## Protein levels across human cancer cell lines grouped by tissue of origin [1-230 of 7373]

Untreated human cancer cell lines from a large cell line encyclopedia were profiled by tandem-mass-tag proteomics and grouped by the tissue their tumour arose in. Each group pools distinct lines from different patients and often different tumour types, so a 'tissue' here means cancers of that site rather than normal tissue. Skin lines are largely melanomas, nervous-system lines mostly gliomas, and bone lines include both Ewing sarcoma and osteosarcoma. Autonomic ganglia and biliary tract are each represented by a single line.

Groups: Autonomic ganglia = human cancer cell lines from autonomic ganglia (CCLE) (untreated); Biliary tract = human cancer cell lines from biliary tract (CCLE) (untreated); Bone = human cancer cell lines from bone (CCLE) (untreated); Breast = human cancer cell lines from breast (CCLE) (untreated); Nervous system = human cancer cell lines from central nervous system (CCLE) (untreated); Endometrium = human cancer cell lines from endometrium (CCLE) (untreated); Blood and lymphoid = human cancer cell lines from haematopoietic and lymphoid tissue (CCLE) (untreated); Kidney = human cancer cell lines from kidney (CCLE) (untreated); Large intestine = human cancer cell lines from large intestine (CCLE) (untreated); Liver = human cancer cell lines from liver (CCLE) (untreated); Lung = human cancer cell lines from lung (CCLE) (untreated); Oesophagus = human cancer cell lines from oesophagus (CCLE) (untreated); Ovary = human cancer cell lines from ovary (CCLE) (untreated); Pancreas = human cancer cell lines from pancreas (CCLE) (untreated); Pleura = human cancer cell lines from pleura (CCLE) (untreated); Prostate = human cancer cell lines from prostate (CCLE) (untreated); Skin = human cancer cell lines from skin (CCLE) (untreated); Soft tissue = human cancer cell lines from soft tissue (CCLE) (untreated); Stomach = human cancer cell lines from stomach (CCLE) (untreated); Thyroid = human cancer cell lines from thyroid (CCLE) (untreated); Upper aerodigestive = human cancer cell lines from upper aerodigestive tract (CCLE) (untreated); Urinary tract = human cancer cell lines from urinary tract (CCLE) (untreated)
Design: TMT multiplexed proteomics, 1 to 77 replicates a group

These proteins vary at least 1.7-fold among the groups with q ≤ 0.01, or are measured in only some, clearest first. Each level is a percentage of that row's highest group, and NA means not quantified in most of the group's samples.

gene	accession	Autonomic ganglia	Biliary tract	Bone	Breast	Nervous system	Endometrium	Blood and lymphoid	Kidney	Large intestine	Liver	Lung	Oesophagus	Ovary	Pancreas	Pleura	Prostate	Skin	Soft tissue	Stomach	Thyroid	Upper aerodigestive	Urinary tract
IKZF1	Q13422	1	3	2	3	2	2	100	NA	3	NA	3	3	2	3	3	2	NA	2	3	2	4	2
RCSD1	Q6JBY9	2	4	3	5	3	2	100	4	3	4	4	3	3	3	3	3	4	2	3	2	4	5
ARHGDIB	P52566	2	4	3	7	3	2	100	4	3	4	4	6	3	6	5	3	3	3	3	8	7	7
HCLS1	P14317	3	3	4	4	2	3	100	5	4	4	4	4	4	4	2	3	4	3	4	6	6	5
GNG12	Q9UBI6	30	100	30	23	77	45	3	61	25	30	29	28	45	38	63	21	34	40	35	67	47	41
PTPRC	P08575	57	8	4	5	4	4	100	6	6	6	5	5	4	5	4	4	6	3	5	3	6	6
IL16	Q14005	3	6	6	11	7	6	100	11	8	8	8	4	7	5	6	8	11	6	7	3	8	5
CORO1A	P31146	4	6	5	8	5	4	100	5	7	5	6	4	5	6	3	4	5	7	5	3	7	4
GMFG	O60234	4	5	4	5	5	4	100	4	6	4	5	4	4	5	3	3	6	4	6	3	5	6
ICAM3	P32942	NA	7	6	NA	6	6	100	NA	NA	NA	NA	NA	NA	6	10	5	NA	3	6	3	NA	5
LIMD2	Q9BT23	26	3	22	4	6	4	100	4	5	8	8	3	6	8	12	4	11	15	4	6	3	6
EPCAM	P16422	7	13	4	25	3	100	5	4	59	11	14	38	18	32	5	87	4	3	44	4	34	7
WAS	P42768	5	5	5	9	6	5	100	5	7	6	7	8	5	6	4	4	7	5	7	5	7	6
PTPN6	P29350	4	10	5	15	5	7	100	15	22	12	10	14	9	14	4	12	6	5	11	7	12	7
CORO6	Q6QEF8	6	5	6	10	6	6	100	6	9	8	9	8	7	8	4	7	6	10	9	4	9	7
SPARC	P09486	40	8	27	5	100	5	4	14	4	8	5	4	9	5	35	5	36	23	4	42	11	15
LCP2	Q13094	12	6	10	10	7	6	100	9	10	9	10	7	10	7	8	6	12	7	7	4	13	10
ARHGAP25	P42331	5	17	6	7	6	6	100	6	8	6	7	5	6	7	14	6	7	7	6	4	11	8
TRAF3IP3	Q9Y228	NA	7	11	NA	7	7	100	NA	NA	8	NA	NA	NA	7	9	9	NA	8	NA	5	NA	9
DOCK2	Q92608	5	8	7	NA	5	5	100	NA	7	7	6	7	7	7	6	5	6	6	6	6	8	8
RASAL3	Q86YV0	7	9	7	NA	6	6	100	NA	NA	9	NA	NA	6	8	5	8	NA	6	NA	8	NA	10
IRAG2	Q12912	6	9	6	11	7	7	100	12	10	13	9	13	10	19	8	9	13	5	16	7	9	13
PVR	P15151	21	100	39	17	26	37	5	34	17	30	24	28	30	23	35	25	17	26	29	52	27	29
PARVA	J3KNQ4	5	15	16	24	47	26	7	53	27	25	19	15	22	25	54	11	30	39	23	100	20	21
EGFR	P00533	37	57	7	15	34	29	5	61	16	25	18	67	24	31	32	14	7	7	24	57	100	22
ARHGAP45	Q92619	15	13	5	13	8	10	100	8	15	13	16	14	10	17	18	9	16	7	14	9	15	13
SOX10	P56693	6	15	9	9	8	8	9	8	8	9	NA	8	6	NA	6	7	100	8	NA	8	NA	NA
PMEL	P40967	NA	NA	5	5	NA	NA	NA	4	NA	6	NA	6	5	NA	3	6	100	NA	NA	5	NA	5
PHLDA1	Q8WV24	100	NA	6	10	31	17	3	21	25	11	16	34	14	31	30	8	20	24	38	51	31	29
DSG2	Q14126	7	64	6	36	19	86	8	32	62	35	27	95	44	50	26	82	12	6	41	16	100	50
DSG3	P32926	3	5	4	3	3	2	3	3	3	3	3	42	3	3	2	3	3	3	3	3	100	3
FERMT3	Q86UX7	31	12	11	11	8	6	100	8	10	10	10	9	8	10	12	7	12	6	11	8	10	9
EVL	Q9UI08	13	9	14	21	9	15	100	10	6	17	14	12	13	6	9	18	11	16	6	11	12	12
NCKAP1L	P55160	15	11	13	NA	8	7	100	NA	NA	10	NA	9	9	NA	10	9	NA	6	6	10	NA	NA
SASH3	O75995	4	5	3	5	3	3	100	6	5	5	4	4	4	4	3	5	4	4	4	4	7	4
INPP5D	Q92835	6	11	7	9	6	7	100	10	18	11	9	10	9	8	6	9	11	9	10	6	12	9
TP63	Q9H3D4	2	4	5	5	6	3	4	4	3	NA	4	100	4	4	4	3	3	5	3	NA	44	30
S4R362	S4R362	4	8	5	NA	5	6	100	NA	8	7	8	NA	6	7	6	NA	NA	5	6	5	NA	10
PPIC	P45877	89	48	10	53	100	69	7	49	28	31	39	40	57	39	27	22	30	52	28	36	48	47
DOK3	Q7L591	7	16	9	NA	9	9	100	NA	NA	NA	NA	NA	11	10	9	9	NA	11	12	7	9	10
GPX8	Q8TED1	8	29	44	24	79	42	7	48	14	25	36	33	64	37	47	20	36	68	31	100	26	52
ARHGAP15	Q53QZ3	NA	NA	8	NA	11	9	100	NA	NA	NA	NA	NA	7	7	7	NA	NA	7	9	8	9	8
WIPF1	O43516	19	14	11	10	11	7	100	18	8	9	12	7	11	7	11	7	23	8	7	8	8	10
ZEB2	O60315	32	11	100	9	21	7	81	18	9	10	15	6	9	7	23	10	55	14	8	14	12	13
NES	P48681	100	4	6	4	38	7	3	4	3	6	4	4	5	5	4	4	55	27	3	7	4	4
OCLN	Q16625	5	71	38	36	12	100	10	12	39	40	28	48	46	50	16	73	10	19	42	8	27	29
PTPN7	P35236	11	9	8	NA	9	10	100	NA	11	11	10	9	9	7	14	7	NA	8	15	9	9	12
PTER	Q96BW5	8	58	29	27	7	29	100	72	59	21	32	24	33	41	17	32	29	11	37	28	16	26
CDH13	P55290	2	2	3	2	31	1	1	4	2	2	2	2	2	1	64	1	2	12	2	100	8	3
P4HA2	O15460	20	73	32	26	100	52	7	69	14	33	24	28	26	22	45	15	31	40	17	45	45	64
CAV1	Q03135	4	36	57	18	76	10	6	81	9	9	26	69	22	44	43	9	17	15	11	100	100	51
LAMC1	P11047	100	34	28	19	66	91	8	33	16	41	26	31	40	24	35	36	35	52	19	46	40	39
PKP3	Q9Y446	9	7	6	33	7	39	7	9	41	9	14	77	24	36	17	57	7	6	23	12	100	16
RAI14	Q9P0K7	7	100	31	20	41	27	5	37	11	26	24	18	33	20	63	20	22	21	16	44	22	47
PATJ	Q8NI35	12	26	18	38	11	100	9	25	33	18	22	64	50	31	10	50	11	12	37	8	32	16
RAB25	P57735	NA	NA	14	91	13	25	14	16	90	18	20	85	33	37	16	21	13	21	100	<1	93	62
MANBAL	Q9NQG1	73	51	48	52	66	67	8	64	36	55	60	50	46	57	71	51	40	46	32	100	99	77
SPRY4	Q9C004	100	5	7	8	12	25	5	6	17	10	12	8	30	32	24	12	83	19	14	16	13	19
PLOD2	O00469	4	10	18	13	38	9	4	90	4	19	14	14	12	9	53	6	11	33	8	100	22	15
ELMO1	Q92556	16	13	8	13	17	10	100	18	13	23	15	12	13	11	12	11	22	16	13	14	16	14
FABP5	Q01469	14	15	20	11	4	6	100	24	28	16	19	9	17	15	23	11	22	8	18	18	15	18
PTK2B	Q14289	8	14	12	22	8	10	100	19	25	12	19	23	14	28	19	24	13	10	21	21	29	28
ITGB4	P16144	10	49	8	20	17	33	8	14	47	12	17	61	15	57	8	11	9	6	53	14	100	50
CAV2	P51636	5	26	43	21	34	14	4	100	6	16	30	49	21	63	22	3	13	10	10	72	97	45
PAX8	Q06710	6	5	3	5	4	73	6	20	NA	6	5	5	100	5	3	3	4	5	5	10	4	6
SPINT2	O43291	3	67	9	62	5	70	14	21	40	9	25	62	59	63	4	100	6	5	64	16	61	20
SH3BGRL	O75368	17	6	23	31	18	15	100	24	23	10	18	8	16	12	15	13	32	18	15	12	8	23
DCBLD2	Q96PD2	64	85	17	14	100	43	6	67	14	19	28	25	25	63	87	11	34	11	14	71	34	24
LAMB2	P55268	18	20	24	30	44	50	8	24	17	24	23	32	59	24	46	49	27	100	23	41	28	35
FLNC	Q14315	43	6	11	7	15	4	3	16	4	8	6	4	9	6	100	4	3	23	6	27	4	13
YAP1	P46937	33	46	72	51	49	75	9	60	62	44	43	81	65	61	100	55	35	85	89	74	55	71
TJP1	Q07157	55	100	57	42	59	81	9	58	49	52	48	67	68	75	63	75	28	71	59	60	58	47
CTNND1	O60716	44	47	49	43	43	54	9	47	43	49	39	78	51	57	38	100	29	37	51	53	88	47
ATP1B1	P05026	34	100	24	69	63	89	9	90	85	71	49	61	49	63	32	100	22	31	70	50	91	49
LCP1	P13796	6	9	8	9	7	6	100	12	7	15	8	12	8	8	6	26	9	6	8	6	12	18
ITGA6	P23229	26	25	12	16	18	37	7	10	47	22	20	62	23	69	29	27	20	17	56	54	100	67
FERMT2	Q96AC1	41	26	18	21	39	29	9	36	9	31	24	15	30	13	46	20	24	58	7	100	13	20
LSR	Q86X29	12	38	10	49	7	100	9	21	46	38	27	76	50	58	9	63	12	8	61	8	52	17
MXRA7	P84157	60	6	51	20	100	39	7	85	12	25	24	17	27	14	43	6	35	48	10	47	35	55
SPN	P16150	3	6	3	4	4	4	100	4	6	NA	5	6	4	5	3	4	4	7	6	3	4	7
APBB1IP	Q7Z5R6	6	6	6	7	6	4	80	100	7	9	7	7	8	5	22	7	8	5	5	6	10	8
FGD3	Q5JSP0	17	11	11	18	8	9	100	10	28	17	11	28	15	12	5	7	9	9	12	5	20	14
OSTF1	Q92882	22	10	13	35	22	18	100	32	36	20	23	30	20	25	35	24	34	13	33	28	31	37
FLI1	Q01543	6	9	41	NA	12	10	100	NA	NA	14	NA	6	12	11	36	5	NA	7	17	37	11	12
PYM1	Q9BRP8	20	21	22	33	16	26	100	33	54	33	28	25	27	39	12	48	25	21	45	10	24	26
HLA-DPA1	P20036	2	NA	7	8	6	4	100	8	6	6	7	6	9	7	4	5	49	6	5	4	4	5
FKBP9	O95302	60	100	28	27	92	55	10	50	41	31	38	40	42	32	36	30	63	68	47	27	44	31
SMAP2	Q8WU79	29	10	27	26	21	16	100	16	24	21	22	14	17	17	22	46	31	21	31	17	18	19
COL18A1	P39060	8	100	12	9	25	30	5	22	4	22	7	9	12	10	8	9	10	25	5	14	7	9
ITGAV	P06756	63	75	47	40	97	100	10	93	27	59	45	41	66	60	21	28	53	59	36	67	45	52
BASP1	P80723	33	2	95	5	24	9	11	35	2	5	33	23	18	3	100	6	3	2	2	84	28	28
IKZF4	Q9H2S9	8	NA	14	15	8	12	100	17	16	17	16	18	13	17	7	17	15	7	19	11	15	14
GAS7	O60861	11	NA	11	9	13	12	42	10	11	12	11	8	11	9	1	6	100	9	10	5	11	10
ARHGAP29	Q52LW3	11	29	7	21	19	34	7	52	12	25	12	15	39	23	61	27	9	25	13	100	21	18
PLPP2	O43688	NA	100	10	22	35	40	5	33	34	12	30	43	10	50	47	27	17	10	30	34	23	22
CFL2	Q9Y281	62	35	59	19	47	34	8	32	13	41	44	27	28	30	100	39	36	65	12	82	25	25
CAVIN1	Q6NZI2	6	24	26	15	82	6	5	64	8	9	24	38	18	37	91	4	16	13	6	100	69	51
IKBIP	Q70UQ0	27	44	32	19	57	52	15	100	14	55	33	33	48	35	77	10	56	70	15	76	33	34
CDH2	P19022	100	49	29	8	84	24	6	48	4	31	9	24	17	13	17	5	20	6	5	56	11	17
SH3D19	Q5HYK7	100	83	20	34	46	40	11	36	64	40	37	33	31	46	58	55	39	47	57	52	25	35
CKAP4	Q07065	27	30	80	27	80	34	10	50	21	41	36	25	39	25	100	30	33	66	29	60	43	36
OCIAD2	Q56VL3	35	58	24	22	48	40	12	100	41	16	41	32	26	78	32	43	7	5	24	56	54	39
VIL1	P09327	7	10	9	7	7	8	7	9	100	24	7	9	7	9	6	7	7	8	29	6	8	8
SARG	Q9BW04	4	10	4	7	3	5	5	7	22	7	6	18	9	22	5	100	4	4	21	4	18	7
LAD1	O00515	6	100	5	31	5	51	7	7	53	23	8	53	14	33	5	37	6	6	37	5	63	17
LAMB3	Q13751	6	15	6	8	6	7	4	8	17	7	9	37	12	32	9	5	6	9	15	25	100	23
ATP2A3	Q93084	7	30	11	27	13	13	100	15	19	13	16	13	12	15	10	19	14	9	14	6	19	12
FAM107B	Q9H098	14	24	10	13	6	8	100	45	11	17	13	8	10	14	13	10	8	5	19	10	8	12
SEPTIN10	Q9P0V9	97	97	62	35	69	60	11	94	44	55	49	60	51	56	53	35	51	36	50	100	46	55
COL6A1	P12109	34	8	16	8	100	12	4	11	7	11	8	7	9	8	56	15	12	13	12	42	7	16
AKR1B1	P15121	9	36	6	4	15	11	12	100	3	5	14	8	10	8	10	3	14	9	6	18	6	18
BCAM	P50895	11	100	24	35	23	47	7	25	14	51	19	98	91	23	17	65	10	37	16	28	54	15
HSPB8	Q9UJY1	8	29	27	15	62	7	4	52	6	12	13	18	11	8	100	13	19	9	12	4	16	16
MPDZ	O75970	51	72	100	37	74	61	10	37	16	42	44	41	55	18	87	44	41	45	11	69	31	58
RAB23	Q9ULC3	34	57	100	37	69	53	12	32	24	29	34	35	39	30	32	42	31	44	27	85	28	35
OSMR	Q99650	NA	36	31	25	84	23	8	76	8	26	47	32	24	54	73	13	18	25	21	100	58	37
DCT	P40126	11	12	11	8	8	13	11	10	11	10	9	10	8	10	6	11	100	10	12	13	16	9
RAC2	B1AH77	13	5	6	11	7	7	100	24	11	6	8	11	7	18	33	6	7	4	9	25	34	9
KLRG2	A4D1S0	NA	NA	4	23	NA	100	NA	NA	5	5	5	27	13	2	NA	10	3	1	5	NA	10	5
IFI16	Q16666	15	36	16	12	49	6	46	50	9	11	27	40	23	38	69	9	77	11	16	59	100	49
MZB1	Q8WU39	8	9	10	14	8	10	100	11	11	10	10	10	8	9	6	8	10	9	10	6	12	8
FHL2	J3KNW4	29	94	9	24	60	27	6	93	37	20	27	27	34	42	100	7	28	29	53	72	32	44
TEAD1	P28347	41	NA	49	37	58	71	12	41	45	43	46	45	50	49	72	42	45	53	35	100	57	65
DDR1	Q08345	16	92	22	53	49	41	13	28	47	24	27	100	34	62	11	38	19	38	39	23	98	39
PLD2	O14939	6	100	26	41	46	45	16	41	33	39	32	39	38	39	66	32	26	35	35	59	61	43
TRIR	Q9BQ61	52	18	28	29	15	28	100	30	37	24	27	28	25	28	15	40	25	28	39	12	23	30
CRYBB1	P53674	NA	100	NA	NA	NA	NA	NA	NA	NA	NA	NA	NA	NA	NA	<1	NA	NA	NA	NA	NA	NA	NA
CALD1	Q05682	25	16	25	20	100	20	5	34	6	28	21	14	33	13	36	26	42	44	9	42	19	40
TSPAN6	O43657	31	100	44	43	56	67	11	39	50	57	51	63	76	63	77	51	44	45	58	85	73	55
TMA7	Q9Y2S6	20	12	16	20	18	17	100	20	34	23	24	15	21	16	18	24	27	27	28	21	12	22
LRP1	Q07954	68	35	100	17	70	22	9	35	14	46	19	14	32	19	54	11	29	62	17	64	23	37
COL17A1	Q9UMD9	NA	5	5	4	5	4	5	5	15	4	5	49	4	10	4	6	3	4	7	5	100	11
LAMB1	P07942	98	61	54	26	100	87	8	51	19	52	36	34	53	37	28	30	42	18	21	68	34	63
S100B	P04271	NA	NA	4	NA	7	4	8	6	6	5	NA	5	4	3	3	6	100	2	NA	17	NA	NA
ELF1	P32519	22	18	36	35	20	37	100	28	62	34	26	53	28	29	20	27	38	21	39	12	49	39
ALCAM	Q13740	43	100	28	18	36	20	5	32	10	20	16	28	14	26	19	31	6	5	17	36	28	19
DOCK8	Q8NF50	NA	15	8	14	9	10	100	NA	21	14	11	10	11	12	NA	10	NA	8	11	12	13	17
CD276	Q5ZPR3	100	42	61	50	88	89	12	57	34	44	39	56	61	39	42	58	43	80	35	48	47	61
CD38	P28907	8	11	8	11	8	8	100	5	9	12	10	8	10	9	7	9	8	10	9	9	12	8
TPBG	Q13641	31	9	37	26	34	18	6	16	10	10	20	28	20	24	26	17	10	18	14	100	49	41
LAMA4	Q16363	5	9	10	11	83	9	7	11	8	12	9	9	9	11	29	9	35	8	9	100	10	21
COL6A2	P12110	87	9	27	10	100	9	6	16	6	12	9	8	11	8	65	9	10	32	7	46	8	19
LOXL2	Q9Y4K0	40	8	16	9	80	9	5	50	5	7	12	9	12	9	100	6	10	43	8	75	15	18
ADAM9	Q13443	52	91	41	41	81	58	13	100	42	40	49	54	48	74	53	45	26	58	58	52	77	60
MISP	Q8IVT2	11	77	8	48	7	72	9	19	100	23	25	88	51	63	11	22	10	11	71	11	54	27
CXADR	P78310	27	64	75	28	22	94	7	24	38	88	31	31	35	44	8	100	16	27	31	12	31	23
DST	E9PEB9	28	44	23	11	60	13	9	52	11	17	19	11	16	14	28	10	21	39	10	100	14	27
FAM114A1	Q8IWE2	54	14	12	28	66	26	9	91	21	38	34	21	25	28	68	39	38	72	30	100	15	37
PLEKHA6	Q5VTI5	83	82	17	62	14	43	9	62	65	41	25	42	28	80	17	100	14	11	84	15	24	54
EPS8L3	Q8TE67	9	NA	8	7	8	9	10	8	100	36	9	8	8	26	8	9	8	7	90	7	8	7
RRAS2	P62070	61	58	35	29	41	57	12	74	27	49	31	56	60	39	87	28	18	42	29	100	85	47
MYO1C	O00159	14	91	29	41	76	43	13	83	38	34	40	39	53	47	81	34	39	47	51	100	64	54
TOM1L1	O75674	NA	100	51	36	52	69	11	66	52	50	42	33	42	61	93	59	42	38	58	50	29	42
KIRREL1	Q96J84	40	100	64	23	44	58	9	61	18	30	29	38	72	46	30	8	44	50	14	38	30	36
PHLDA2	Q53GA4	15	23	11	20	19	34	7	35	28	18	20	36	26	26	100	23	25	10	28	43	49	29
CRIP1	P50238	14	8	7	13	6	5	100	10	19	11	16	7	10	18	7	10	6	5	83	3	7	10
PON2	Q15165	40	100	35	32	72	60	12	77	40	70	47	38	55	49	21	51	56	52	33	40	45	40
RRAS	P10301	45	65	33	34	54	52	13	72	27	40	34	34	53	54	75	24	24	45	41	100	53	39
PCDH1	Q08174	9	33	6	39	11	27	7	11	34	9	13	19	21	100	30	27	16	10	41	41	47	45
COL5A1	P20908	32	17	71	13	100	7	6	13	8	13	10	13	10	10	18	10	10	62	8	29	22	12
ITGB3	P05106	14	14	7	9	42	32	9	100	7	11	9	6	16	10	9	9	85	9	6	49	7	12
CUEDC1	Q9NWM3	55	52	98	51	79	43	13	77	38	36	46	34	36	55	42	49	53	100	36	34	47	47
CDCP1	Q9H5V8	20	8	14	36	13	64	15	67	63	15	46	91	62	73	74	50	11	14	73	100	59	65
CDH1	P12830	8	8	9	43	7	87	9	9	55	13	14	99	16	46	6	100	9	11	62	6	92	40
EPHB2	P29323	18	100	17	15	38	23	6	46	29	22	17	31	22	20	30	7	7	16	33	50	37	22
BIN2	Q9UBW5	NA	8	7	NA	6	7	100	NA	NA	NA	NA	6	7	7	11	9	NA	7	8	6	8	7
SEZ6L2	Q6UXD5	100	29	19	34	23	44	6	22	14	20	25	21	21	34	28	35	16	32	25	19	17	21
CDH6	P55285	3	22	3	2	16	20	2	100	3	6	3	4	52	3	5	NA	2	2	2	15	3	2
CTNNB1	B4DGU4	36	81	41	43	68	77	11	57	77	53	39	73	54	55	37	100	31	34	53	55	87	42
IRF6	O14896	8	NA	7	28	6	9	7	6	36	6	11	100	8	13	9	47	6	7	53	7	51	45
VIM	P08670	35	51	33	8	92	9	13	56	8	10	11	7	25	18	34	10	59	47	6	100	10	8
HOGA1	Q86XE5	NA	100	2	NA	5	14	2	50	NA	11	NA	NA	NA	3	3	NA	NA	3	NA	1	5	NA
TJP3	O95049	5	43	15	56	12	100	16	23	80	28	23	43	40	51	19	60	14	17	45	11	28	19
TRPV2	Q9Y5S1	10	NA	5	8	9	6	26	9	9	9	11	8	8	11	67	8	100	8	9	9	10	11
ITGA3	P26006	71	47	10	28	84	42	7	100	20	19	32	38	50	57	71	10	26	11	20	92	54	68
DDR2	Q16832	17	7	33	4	55	3	3	4	4	4	5	3	5	4	65	5	20	40	4	100	4	6
CRTAP	O75718	32	45	54	24	100	46	15	67	15	36	33	32	47	25	34	17	55	80	21	81	38	55
EPHA6	Q9UF33	28	100	55	35	74	30	9	49	47	47	39	43	41	58	37	49	25	71	62	84	55	43
PLCG2	P16885	19	31	19	27	14	22	100	22	26	18	23	20	23	21	24	13	26	25	23	27	20	22
LSP1	P33241	12	12	10	12	9	8	100	16	12	13	11	10	9	9	10	10	12	11	14	7	17	10
EPS8L2	Q9H6S3	8	23	8	33	8	35	11	100	36	30	15	33	30	33	31	34	8	15	38	22	31	25
PRPH	P41219	100	25	15	4	35	5	6	20	3	5	6	4	10	8	16	3	24	11	4	43	5	4
MARVELD2	Q8N4S9	NA	38	12	43	15	77	11	23	43	31	37	80	31	61	26	100	15	11	42	16	59	43
ARHGEF6	Q15052	17	21	35	25	31	15	100	34	29	20	21	16	18	17	23	21	28	22	27	20	16	24
RAB11FIP1	Q6WKZ4	15	100	47	44	5	45	20	32	32	28	27	47	29	47	19	54	20	20	49	12	31	23
BAG1	Q99933	45	13	23	44	25	25	100	29	55	29	35	33	28	34	26	81	28	28	38	19	23	28
VSNL1	P62760	17	NA	35	7	25	6	6	7	100	62	7	24	8	10	6	6	7	6	17	6	73	8
FSTL1	Q12841	21	4	48	20	50	23	4	42	7	13	13	15	29	15	100	24	15	33	4	57	16	26
KIAA1671	Q9BY89	93	92	57	64	48	78	13	91	68	54	47	100	69	84	36	86	33	44	53	37	74	66
LAMC2	Q13753	8	17	6	10	6	18	6	9	19	8	10	38	17	34	20	7	6	7	18	72	100	20
SERPINB5	P36952	11	12	9	16	9	10	8	10	81	10	16	95	11	60	100	41	9	9	80	47	77	39
NHSL3	Q9P206	48	35	38	68	45	68	14	61	53	41	33	100	69	88	25	35	23	41	80	20	82	75
PLAT	P00750	11	6	5	6	17	6	4	4	5	6	6	8	6	19	97	6	43	56	4	100	16	16
BTK	Q06187	12	29	8	12	10	10	100	8	14	14	11	9	11	10	8	11	13	7	8	10	14	11
FMNL1	O95466	18	22	10	18	20	12	100	27	16	23	28	15	15	23	51	10	22	18	14	36	16	41
RAB13	P51153	58	NA	49	48	100	65	16	58	35	38	44	39	51	46	68	49	56	52	40	62	46	40
COL5A2	P05997	3	8	46	7	100	6	5	7	6	16	7	7	7	6	12	4	7	32	6	4	10	10
QKI	Q96PU8	57	55	68	44	97	58	97	70	13	73	59	59	64	55	54	32	79	96	22	79	64	100
NCKAP1	Q9Y2A7	33	63	37	55	69	49	16	67	55	47	47	55	59	55	83	37	49	64	64	100	53	51
UGT1A6	P19224	NA	100	1	2	1	1	1	34	3	2	1	5	2	2	1	NA	2	1	2	NA	2	3
RASSF2	P50749	10	56	20	9	11	7	100	61	7	8	11	9	8	6	11	9	14	7	13	7	7	17
RNASEH2C	Q8TDP1	22	21	25	25	21	22	100	26	37	27	28	34	27	26	16	25	34	23	31	22	27	28
PIK3AP1	Q6ZUJ8	10	33	12	12	9	16	100	24	28	19	13	19	21	14	9	11	12	10	21	8	13	14
SOX2	P48431	<1	NA	100	8	76	9	8	5	5	11	9	87	12	10	5	6	10	4	8	5	65	5
PIK3R3	Q92569	100	37	34	34	67	35	8	32	30	31	35	41	47	45	74	31	41	55	36	57	43	54
HMGB2	P26583	29	16	30	38	19	22	100	26	48	28	27	21	24	31	19	20	23	24	42	26	22	28
TACSTD2	P09758	4	12	7	41	5	8	5	7	8	8	8	40	21	28	6	8	7	7	18	6	100	41
TRIM2	Q9C040	32	20	57	22	51	38	11	18	63	19	26	23	30	25	19	17	100	26	45	30	21	19
LPXN	O60711	6	15	8	10	17	7	100	21	12	12	11	6	9	9	59	16	64	7	10	41	13	10
SLBP	Q14493	27	17	24	28	17	27	100	20	33	25	28	24	25	22	16	34	24	20	25	13	16	32
VAV1	P15498	NA	21	20	18	14	13	100	14	13	NA	17	18	12	23	16	14	NA	10	17	12	13	21
TPM1	P09493	22	86	11	28	54	30	8	100	18	27	20	17	32	21	16	31	13	17	22	41	17	67
AMOTL2	Q9Y2J4	23	46	44	38	42	60	11	43	31	31	32	40	37	39	100	27	26	41	36	55	40	43
HMGA2	P52926	17	20	38	6	13	39	5	23	13	92	15	26	45	56	59	5	19	67	14	73	100	9
GPC1	P35052	19	35	28	24	76	25	9	37	21	31	23	93	24	24	82	15	20	58	33	21	100	40
SPINT1	O43278	10	10	12	45	7	71	11	14	45	12	19	72	18	40	14	100	9	6	33	9	78	53
GPNMB	Q14956	27	NA	7	13	59	6	6	8	6	6	6	8	9	6	14	12	100	5	6	11	16	11
CD48	P09326	2	3	3	NA	2	NA	100	NA	NA	NA	NA	NA	NA	NA	<1	NA	NA	2	NA	3	NA	NA
ENSA	O43768	31	18	29	31	17	20	100	21	27	17	23	21	20	18	15	34	25	15	33	11	21	23
CKMT1A	P12532	4	3	4	14	3	3	2	2	23	3	5	9	6	8	2	100	4	3	12	2	21	3
SLC49A4	Q96SL1	NA	NA	51	39	81	47	11	43	34	38	43	49	42	64	100	36	46	42	24	57	73	43
RNASEH2A	O75792	27	20	29	27	19	25	100	28	38	28	29	31	28	25	17	24	33	29	31	20	21	35
CHDH	Q8NE62	6	22	7	17	8	35	6	6	30	26	11	8	13	13	9	100	5	12	17	5	8	8
CTTN	Q14247	82	52	55	67	52	69	15	67	64	54	45	100	60	73	89	75	56	44	79	55	68	63
CASK	O14936	27	85	39	57	67	71	17	78	71	79	44	64	55	52	66	46	38	61	81	100	62	59
SMPDL3B	Q92485	4	12	6	18	5	43	4	5	17	10	9	9	24	13	4	100	4	5	18	4	7	5
GRK2	P25098	21	17	20	35	27	25	100	30	43	29	29	32	28	34	35	27	33	32	34	25	32	29
ARPIN	Q7Z6K5	97	30	70	55	47	86	11	38	64	45	50	50	33	45	81	100	50	43	68	43	37	65
CTNNA1	P35221	39	60	35	43	50	47	10	56	49	38	29	57	52	58	36	77	30	27	54	46	100	48
IKZF3	Q9UKT9	3	5	7	NA	7	7	100	NA	NA	NA	NA	7	7	8	3	NA	NA	4	9	9	NA	6

Leukocyte proteins such as Ikaros (IKZF1), CD45 (PTPRC), coronin-1A, LCP2 and DOCK2 peak in the haematopoietic and lymphoid lines. The melanocyte factors SOX10 and PMEL peak in the skin group. Desmoglein-3, a squamous epithelial adhesion protein, peaks in upper aerodigestive tract lines and is also high in oesophageal lines, consistent with their largely squamous origin, while EGFR is likewise highest in the upper aerodigestive group.